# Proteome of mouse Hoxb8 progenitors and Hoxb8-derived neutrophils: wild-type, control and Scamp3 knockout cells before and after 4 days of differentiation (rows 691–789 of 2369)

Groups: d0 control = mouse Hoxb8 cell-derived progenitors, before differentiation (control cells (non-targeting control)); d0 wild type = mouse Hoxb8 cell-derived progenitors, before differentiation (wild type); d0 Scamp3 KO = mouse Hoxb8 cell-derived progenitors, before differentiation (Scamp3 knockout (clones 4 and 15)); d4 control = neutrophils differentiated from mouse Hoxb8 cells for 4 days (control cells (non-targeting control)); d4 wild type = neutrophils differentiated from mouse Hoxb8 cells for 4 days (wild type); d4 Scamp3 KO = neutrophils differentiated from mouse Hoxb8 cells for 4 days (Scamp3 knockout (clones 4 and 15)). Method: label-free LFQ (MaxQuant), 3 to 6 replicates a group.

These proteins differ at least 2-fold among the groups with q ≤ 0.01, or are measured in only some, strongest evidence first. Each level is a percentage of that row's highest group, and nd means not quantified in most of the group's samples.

* Bpnt1 – 3'(2'),5'-bisphosphate nucleotidase 1 [Q9Z0S1]: d0 control = 100, d0 wild type = 81, d0 Scamp3 KO = 56, d4 control = 32, d4 wild type = 40, d4 Scamp3 KO = 21
* Acbd5 – Acyl-CoA-binding domain-containing protein 5 [Q5XG73]: d0 control = 13, d0 wild type = 23, d0 Scamp3 KO = 28, d4 control = 44, d4 wild type = 50, d4 Scamp3 KO = 100
* Irak3 – Interleukin-1 receptor-associated kinase 3 [Q8K4B2]: d0 control = 22, d0 wild type = 30, d0 Scamp3 KO = 27, d4 control = 100, d4 wild type = 86, d4 Scamp3 KO = 66
* Irak4 – Interleukin-1 receptor-associated kinase 4 [Q8R4K2]: d0 control = 34, d0 wild type = 29, d0 Scamp3 KO = 30, d4 control = 100, d4 wild type = 88, d4 Scamp3 KO = 91
* Cd34 – Hematopoietic progenitor cell antigen CD34 [Q64314]: d0 control = 100, d0 wild type = 79, d0 Scamp3 KO = 98, d4 control = 42, d4 wild type = 15, d4 Scamp3 KO = 33
* Rps27l – Small ribosomal subunit protein eS27-like [Q6ZWY3]: d0 control = 100, d0 wild type = 83, d0 Scamp3 KO = 93, d4 control = 37, d4 wild type = 28, d4 Scamp3 KO = 27
* Acy1 – Aminoacylase-1 [Q99JW2]: d0 control = 79, d0 wild type = 100, d0 Scamp3 KO = 85, d4 control = 17, d4 wild type = 63, d4 Scamp3 KO = 33
* Zmat2 – Zinc finger matrin-type protein 2 [Q9CPW7]: d0 control = 100, d0 wild type = 99, d0 Scamp3 KO = 92, d4 control = 32, d4 wild type = 35, d4 Scamp3 KO = 27
* Acadl – Long-chain specific acyl-CoA dehydrogenase, mitochondrial [P51174]: d0 control = 46, d0 wild type = 37, d0 Scamp3 KO = 31, d4 control = 100, d4 wild type = 78, d4 Scamp3 KO = 88
* Gmps – GMP synthase [glutamine-hydrolyzing] [Q3THK7]: d0 control = 92, d0 wild type = 98, d0 Scamp3 KO = 100, d4 control = 40, d4 wild type = 41, d4 Scamp3 KO = 36
* Eif2b3 – Translation initiation factor eIF2B subunit gamma [B1AUN3]: d0 control = 82, d0 wild type = 84, d0 Scamp3 KO = 100, d4 control = 33, d4 wild type = 40, d4 Scamp3 KO = 23
* Dnph1 – 5-hydroxymethyl-dUMP N-hydrolase [Q80VJ3]: d0 control = 100, d0 wild type = 66, d0 Scamp3 KO = 73, d4 control = 30, d4 wild type = 31, d4 Scamp3 KO = 21
* Rassf5 – Ras association domain-containing protein 5 [Q5EBH1]: d0 control = 25, d0 wild type = 22, d0 Scamp3 KO = 23, d4 control = 100, d4 wild type = 99, d4 Scamp3 KO = 68
* Arfgef2 – Brefeldin A-inhibited guanine nucleotide-exchange protein 2 [A2A5R2]: d0 control = 31, d0 wild type = 30, d0 Scamp3 KO = 30, d4 control = 85, d4 wild type = 85, d4 Scamp3 KO = 100
* Rpl13 – Large ribosomal subunit protein eL13 [P47963]: d0 control = 100, d0 wild type = 92, d0 Scamp3 KO = 98, d4 control = 40, d4 wild type = 39, d4 Scamp3 KO = 36
* Rab8a – Ras-related protein Rab-8A [P55258]: d0 control = 32, d0 wild type = 34, d0 Scamp3 KO = 30, d4 control = 100, d4 wild type = 79, d4 Scamp3 KO = 97
* Zyx – Zyxin [Q62523]: d0 control = 29, d0 wild type = 32, d0 Scamp3 KO = 32, d4 control = 100, d4 wild type = 99, d4 Scamp3 KO = 71
* Phgdh – D-3-phosphoglycerate dehydrogenase [Q61753]: d0 control = 80, d0 wild type = 100, d0 Scamp3 KO = 98, d4 control = 28, d4 wild type = 38, d4 Scamp3 KO = 38
* Mcam – Cell surface glycoprotein MUC18 [Q8R2Y2]: d0 control = nd, d0 wild type = nd, d0 Scamp3 KO = nd, d4 control = 11, d4 wild type = 100, d4 Scamp3 KO = 55
* Pes1 – Pescadillo homolog [Q9EQ61]: d0 control = 93, d0 wild type = 93, d0 Scamp3 KO = 100, d4 control = 22, d4 wild type = 18, d4 Scamp3 KO = 41
* Parp3 – Protein mono-ADP-ribosyltransferase PARP3 [Q3ULW8]: d0 control = 25, d0 wild type = 22, d0 Scamp3 KO = 24, d4 control = 59, d4 wild type = 100, d4 Scamp3 KO = 93
* Cyfip1 – Cytoplasmic FMR1-interacting protein 1 [Q7TMB8]: d0 control = 31, d0 wild type = 35, d0 Scamp3 KO = 34, d4 control = 100, d4 wild type = 79, d4 Scamp3 KO = 85
* Arpc2 – Actin-related protein 2/3 complex subunit 2 [Q9CVB6]: d0 control = 28, d0 wild type = 30, d0 Scamp3 KO = 27, d4 control = 100, d4 wild type = 99, d4 Scamp3 KO = 73
* Fhip2a – FHF complex subunit HOOK interacting protein 2A [Q8CDM8]: d0 control = 28, d0 wild type = 31, d0 Scamp3 KO = 30, d4 control = 100, d4 wild type = 92, d4 Scamp3 KO = 85
* Rpl23a – Large ribosomal subunit protein uL23 [P62751]: d0 control = 100, d0 wild type = 99, d0 Scamp3 KO = 89, d4 control = 28, d4 wild type = 45, d4 Scamp3 KO = 26
* Irf2bp2 – Interferon regulatory factor 2-binding protein 2 [E9Q1P8]: d0 control = 100, d0 wild type = 92, d0 Scamp3 KO = 99, d4 control = 27, d4 wild type = 37, d4 Scamp3 KO = 24
* Snx18 – Sorting nexin-18 [Q91ZR2]: d0 control = 43, d0 wild type = 28, d0 Scamp3 KO = 46, d4 control = 86, d4 wild type = 99, d4 Scamp3 KO = 100
* Vwa5a – von Willebrand factor A domain-containing protein 5A [Q99KC8]: d0 control = 34, d0 wild type = 28, d0 Scamp3 KO = 31, d4 control = 75, d4 wild type = 94, d4 Scamp3 KO = 100
* Rpl31 – Large ribosomal subunit protein eL31 [P62900]: d0 control = 100, d0 wild type = 85, d0 Scamp3 KO = 88, d4 control = 46, d4 wild type = 32, d4 Scamp3 KO = 29
* Ipo11 – Importin-11 [Q8K2V6]: d0 control = 92, d0 wild type = 98, d0 Scamp3 KO = 100, d4 control = nd, d4 wild type = 28, d4 Scamp3 KO = 16
* P4ha1 – Prolyl 4-hydroxylase subunit alpha-1 [Q60715]: d0 control = 100, d0 wild type = 56, d0 Scamp3 KO = 94, d4 control = 31, d4 wild type = 19, d4 Scamp3 KO = 54
* Ctsc – Dipeptidyl peptidase 1 [P97821]: d0 control = 20, d0 wild type = 20, d0 Scamp3 KO = 30, d4 control = 21, d4 wild type = 72, d4 Scamp3 KO = 100
* Kiaa0513 – Uncharacterized protein KIAA0513 [Q8R0A7]: d0 control = 12, d0 wild type = nd, d0 Scamp3 KO = nd, d4 control = 76, d4 wild type = 100, d4 Scamp3 KO = 34
* Igsf6 – Immunoglobulin superfamily member 6 [P0C6B7]: d0 control = 29, d0 wild type = 19, d0 Scamp3 KO = 21, d4 control = 92, d4 wild type = 46, d4 Scamp3 KO = 100
* Mdn1 – Midasin [A2ANY6]: d0 control = 68, d0 wild type = 100, d0 Scamp3 KO = 97, d4 control = 13, d4 wild type = 19, d4 Scamp3 KO = 44
* Exosc8 – Exosome complex component RRP43 [Q9D753]: d0 control = 100, d0 wild type = 90, d0 Scamp3 KO = 87, d4 control = 28, d4 wild type = 34, d4 Scamp3 KO = 29
* Ythdf2 – YTH domain-containing family protein 2 [Q91YT7]: d0 control = 100, d0 wild type = 86, d0 Scamp3 KO = 94, d4 control = 38, d4 wild type = 46, d4 Scamp3 KO = 29
* Slc25a10 – Mitochondrial dicarboxylate carrier [Q9QZD8]: d0 control = 28, d0 wild type = 34, d0 Scamp3 KO = 37, d4 control = 68, d4 wild type = 64, d4 Scamp3 KO = 100
* Rplp1 – Large ribosomal subunit protein P1 [P47955]: d0 control = 80, d0 wild type = 100, d0 Scamp3 KO = 98, d4 control = 35, d4 wild type = 34, d4 Scamp3 KO = 19
* Rcl1 – RNA 3'-terminal phosphate cyclase-like protein [Q9JJT0]: d0 control = 98, d0 wild type = 100, d0 Scamp3 KO = 92, d4 control = nd, d4 wild type = nd, d4 Scamp3 KO = 25
* Plek – Pleckstrin [Q9JHK5]: d0 control = 30, d0 wild type = 71, d0 Scamp3 KO = 48, d4 control = 93, d4 wild type = 74, d4 Scamp3 KO = 100
* Timm13 – Mitochondrial import inner membrane translocase subunit Tim13 [P62075]: d0 control = 100, d0 wild type = 94, d0 Scamp3 KO = 87, d4 control = 30, d4 wild type = 50, d4 Scamp3 KO = 28
* Rpl13a – Large ribosomal subunit protein uL13 [P19253]: d0 control = 100, d0 wild type = 89, d0 Scamp3 KO = 90, d4 control = 30, d4 wild type = 28, d4 Scamp3 KO = 40
* Anxa6 – Annexin [F8WIT2]: d0 control = 40, d0 wild type = 49, d0 Scamp3 KO = 31, d4 control = 100, d4 wild type = 97, d4 Scamp3 KO = 96
* Pfn1 – Profilin-1 [P62962]: d0 control = 24, d0 wild type = 29, d0 Scamp3 KO = 25, d4 control = 100, d4 wild type = 90, d4 Scamp3 KO = 60
* Rp2 – Protein XRP2 [Q9EPK2]: d0 control = 28, d0 wild type = 28, d0 Scamp3 KO = 31, d4 control = 100, d4 wild type = 88, d4 Scamp3 KO = 86
* Ctsd – Cathepsin D [P18242]: d0 control = 39, d0 wild type = 38, d0 Scamp3 KO = 29, d4 control = 92, d4 wild type = 100, d4 Scamp3 KO = 43
* Abce1 – ATP-binding cassette sub-family E member 1 [P61222]: d0 control = 87, d0 wild type = 76, d0 Scamp3 KO = 100, d4 control = 36, d4 wild type = 33, d4 Scamp3 KO = 39
* Cd63 – CD63 antigen [P41731]: d0 control = 21, d0 wild type = 21, d0 Scamp3 KO = 18, d4 control = 79, d4 wild type = 100, d4 Scamp3 KO = 47
* Mcm2 – DNA replication licensing factor MCM2 [P97310]: d0 control = 100, d0 wild type = 93, d0 Scamp3 KO = 92, d4 control = 52, d4 wild type = 33, d4 Scamp3 KO = 40
* Npepps – Puromycin-sensitive aminopeptidase [Q11011]: d0 control = 31, d0 wild type = 35, d0 Scamp3 KO = 32, d4 control = 82, d4 wild type = 100, d4 Scamp3 KO = 74
* Nsf – Vesicle-fusing ATPase [P46460]: d0 control = 36, d0 wild type = 46, d0 Scamp3 KO = 36, d4 control = 81, d4 wild type = 94, d4 Scamp3 KO = 100
* Ssb – Lupus La protein homolog [P32067]: d0 control = 90, d0 wild type = 100, d0 Scamp3 KO = 92, d4 control = 40, d4 wild type = 50, d4 Scamp3 KO = 40
* Noc2l – Nucleolar complex protein 2 homolog [Q9WV70]: d0 control = 94, d0 wild type = 100, d0 Scamp3 KO = 85, d4 control = 13, d4 wild type = nd, d4 Scamp3 KO = 21
* Ddi2 – Protein DDI1 homolog 2 [A2ADY9]: d0 control = 25, d0 wild type = 32, d0 Scamp3 KO = 30, d4 control = 82, d4 wild type = 100, d4 Scamp3 KO = 59
* Cdk4 – Cyclin-dependent kinase 4 [P30285]: d0 control = 99, d0 wild type = 100, d0 Scamp3 KO = 81, d4 control = nd, d4 wild type = nd, d4 Scamp3 KO = 15
* Mtmr3 – Phosphatidylinositol-3,5-bisphosphate 3-phosphatase MTMR3 [Q8K296]: d0 control = 32, d0 wild type = 30, d0 Scamp3 KO = 37, d4 control = 92, d4 wild type = 100, d4 Scamp3 KO = 96
* Eml2 – Echinoderm microtubule-associated protein-like 2 [Q7TNG5]: d0 control = 30, d0 wild type = 40, d0 Scamp3 KO = 37, d4 control = 97, d4 wild type = 100, d4 Scamp3 KO = 90
* Rpl26 – Large ribosomal subunit protein uL24 [P61255]: d0 control = 91, d0 wild type = 88, d0 Scamp3 KO = 100, d4 control = 34, d4 wild type = 40, d4 Scamp3 KO = 39
* Adss1 – Adenylosuccinate synthetase isozyme 1 [P28650]: d0 control = 43, d0 wild type = 24, d0 Scamp3 KO = 28, d4 control = 98, d4 wild type = 100, d4 Scamp3 KO = 69
* Rmdn1 – Regulator of microtubule dynamics protein 1 [Q9DCV4]: d0 control = 25, d0 wild type = 27, d0 Scamp3 KO = 17, d4 control = 56, d4 wild type = 100, d4 Scamp3 KO = 73
* Ttc1 – Tetratricopeptide repeat protein 1 [Q91Z38]: d0 control = 100, d0 wild type = 69, d0 Scamp3 KO = 78, d4 control = 21, d4 wild type = 36, d4 Scamp3 KO = 24
* Rpsa – Small ribosomal subunit protein uS2 [P14206]: d0 control = 89, d0 wild type = 100, d0 Scamp3 KO = 97, d4 control = 43, d4 wild type = 45, d4 Scamp3 KO = 34
* Vcl – Vinculin [Q64727]: d0 control = 32, d0 wild type = 32, d0 Scamp3 KO = 37, d4 control = 89, d4 wild type = 100, d4 Scamp3 KO = 86
* Xpo4 – Exportin-4 [Q9ESJ0]: d0 control = 86, d0 wild type = 100, d0 Scamp3 KO = 89, d4 control = 34, d4 wild type = 31, d4 Scamp3 KO = 23
* Rangap1 – Ran GTPase-activating protein 1 [P46061]: d0 control = 86, d0 wild type = 100, d0 Scamp3 KO = 89, d4 control = 33, d4 wild type = 45, d4 Scamp3 KO = 32
* Pcm1 – Pericentriolar material 1 protein [Q9R0L6]: d0 control = 100, d0 wild type = 45, d0 Scamp3 KO = 67, d4 control = 14, d4 wild type = nd, d4 Scamp3 KO = 18
* S100a4 – Protein S100-A4 [P07091]: d0 control = 9, d0 wild type = 100, d0 Scamp3 KO = 79, d4 control = nd, d4 wild type = nd, d4 Scamp3 KO = 25
* Rps15 – Small ribosomal subunit protein uS19 [P62843]: d0 control = 86, d0 wild type = 90, d0 Scamp3 KO = 100, d4 control = 29, d4 wild type = 35, d4 Scamp3 KO = 29
* Wdr3 – WD repeat-containing protein 3 [Q8BHB4]: d0 control = 92, d0 wild type = 91, d0 Scamp3 KO = 100, d4 control = 15, d4 wild type = nd, d4 Scamp3 KO = 23
* Cebpz – CCAAT/enhancer-binding protein zeta [P53569]: d0 control = 100, d0 wild type = 63, d0 Scamp3 KO = 59, d4 control = 9, d4 wild type = nd, d4 Scamp3 KO = 13
* Apobr – Apolipoprotein B receptor [Q8VBT6]: d0 control = 25, d0 wild type = 34, d0 Scamp3 KO = 24, d4 control = 93, d4 wild type = 100, d4 Scamp3 KO = 77
* Arpc5 – Actin-related protein 2/3 complex subunit 5 [Q9CPW4]: d0 control = 32, d0 wild type = 28, d0 Scamp3 KO = 25, d4 control = 90, d4 wild type = 100, d4 Scamp3 KO = 58
* Fkbp3 – Peptidyl-prolyl cis-trans isomerase FKBP3 [Q62446]: d0 control = 100, d0 wild type = 86, d0 Scamp3 KO = 80, d4 control = 28, d4 wild type = 29, d4 Scamp3 KO = 23
* Ncstn – Nicastrin [P57716]: d0 control = 38, d0 wild type = 34, d0 Scamp3 KO = 33, d4 control = 100, d4 wild type = 79, d4 Scamp3 KO = 91
* Msn – Moesin [P26041]: d0 control = 31, d0 wild type = 36, d0 Scamp3 KO = 36, d4 control = 94, d4 wild type = 100, d4 Scamp3 KO = 73
* Arhgef6 – Rho guanine nucleotide exchange factor 6 [Q8K4I3]: d0 control = 39, d0 wild type = 40, d0 Scamp3 KO = 32, d4 control = 100, d4 wild type = 94, d4 Scamp3 KO = 94
* Vim – Vimentin [P20152]: d0 control = 35, d0 wild type = 31, d0 Scamp3 KO = 36, d4 control = 100, d4 wild type = 64, d4 Scamp3 KO = 83
* Drg1 – Developmentally-regulated GTP-binding protein 1 [P32233]: d0 control = 90, d0 wild type = 92, d0 Scamp3 KO = 100, d4 control = 39, d4 wild type = 47, d4 Scamp3 KO = 34
* Bccip – BRCA2 and CDKN1A-interacting protein [Q9CWI3]: d0 control = 82, d0 wild type = 100, d0 Scamp3 KO = 90, d4 control = 24, d4 wild type = 43, d4 Scamp3 KO = 22
* Slirp – SRA stem-loop-interacting RNA-binding protein, mitochondrial [Q9D8T7]: d0 control = 100, d0 wild type = 84, d0 Scamp3 KO = 80, d4 control = 31, d4 wild type = 21, d4 Scamp3 KO = 25
* Ddx5 – Probable ATP-dependent RNA helicase DDX5 [Q61656]: d0 control = 100, d0 wild type = 90, d0 Scamp3 KO = 97, d4 control = 43, d4 wild type = 44, d4 Scamp3 KO = 41
* Pus1 – Pseudouridylate synthase 1 homolog [Q9WU56]: d0 control = 79, d0 wild type = 75, d0 Scamp3 KO = 100, d4 control = 32, d4 wild type = 18, d4 Scamp3 KO = 47
* Srrm2 – Serine/arginine repetitive matrix protein 2 [Q8BTI8]: d0 control = 100, d0 wild type = 80, d0 Scamp3 KO = 73, d4 control = 36, d4 wild type = 39, d4 Scamp3 KO = 26
* Ddx47 – Probable ATP-dependent RNA helicase DDX47 [Q9CWX9]: d0 control = 100, d0 wild type = 69, d0 Scamp3 KO = 94, d4 control = 27, d4 wild type = 25, d4 Scamp3 KO = 31
* Hcls1 – Hematopoietic lineage cell-specific protein [P49710]: d0 control = 26, d0 wild type = 26, d0 Scamp3 KO = 21, d4 control = 100, d4 wild type = 86, d4 Scamp3 KO = 80
* Rps28 – Small ribosomal subunit protein eS28 [P62858]: d0 control = 100, d0 wild type = 82, d0 Scamp3 KO = 99, d4 control = 32, d4 wild type = 45, d4 Scamp3 KO = 24
* Fto – Alpha-ketoglutarate-dependent dioxygenase FTO [Q8BGW1]: d0 control = 31, d0 wild type = 100, d0 Scamp3 KO = 90, d4 control = nd, d4 wild type = 28, d4 Scamp3 KO = 22
* Rab4b – Ras-related protein Rab-4B [Q91ZR1]: d0 control = 22, d0 wild type = 31, d0 Scamp3 KO = 35, d4 control = 100, d4 wild type = 84, d4 Scamp3 KO = 70
* Rpl27 – Large ribosomal subunit protein eL27 [P61358]: d0 control = 100, d0 wild type = 96, d0 Scamp3 KO = 86, d4 control = 33, d4 wild type = 27, d4 Scamp3 KO = 24
* Cdc40 – Pre-mRNA-processing factor 17 [Q9DC48]: d0 control = 82, d0 wild type = 100, d0 Scamp3 KO = 94, d4 control = 37, d4 wild type = 26, d4 Scamp3 KO = 22
* Prrc2c – Protein PRRC2C [Q3TLH4]: d0 control = 100, d0 wild type = 78, d0 Scamp3 KO = 80, d4 control = 23, d4 wild type = 34, d4 Scamp3 KO = 23
* Atic – Bifunctional purine biosynthesis protein ATIC [Q9CWJ9]: d0 control = 100, d0 wild type = 80, d0 Scamp3 KO = 86, d4 control = 40, d4 wild type = 40, d4 Scamp3 KO = 34
* Mtap – S-methyl-5'-thioadenosine phosphorylase [Q9CQ65]: d0 control = 82, d0 wild type = 100, d0 Scamp3 KO = 85, d4 control = 27, d4 wild type = 30, d4 Scamp3 KO = 30
* Dkc1 – H/ACA ribonucleoprotein complex subunit DKC1 [Q9ESX5]: d0 control = 100, d0 wild type = 100, d0 Scamp3 KO = 97, d4 control = 41, d4 wild type = 46, d4 Scamp3 KO = 38
* Actr2 – Actin-related protein 2 [P61161]: d0 control = 32, d0 wild type = 31, d0 Scamp3 KO = 29, d4 control = 86, d4 wild type = 100, d4 Scamp3 KO = 76
* Trappc11 – Trafficking protein particle complex subunit 11 [B2RXC1]: d0 control = 30, d0 wild type = 32, d0 Scamp3 KO = 32, d4 control = 95, d4 wild type = 71, d4 Scamp3 KO = 100
* Rbbp7 – Histone-binding protein RBBP7 [Q60973]: d0 control = 95, d0 wild type = 100, d0 Scamp3 KO = 100, d4 control = 41, d4 wild type = 53, d4 Scamp3 KO = 36
* Luc7l – Putative RNA-binding protein Luc7-like 1 [Q9CYI4]: d0 control = 100, d0 wild type = 79, d0 Scamp3 KO = 81, d4 control = 26, d4 wild type = 20, d4 Scamp3 KO = 18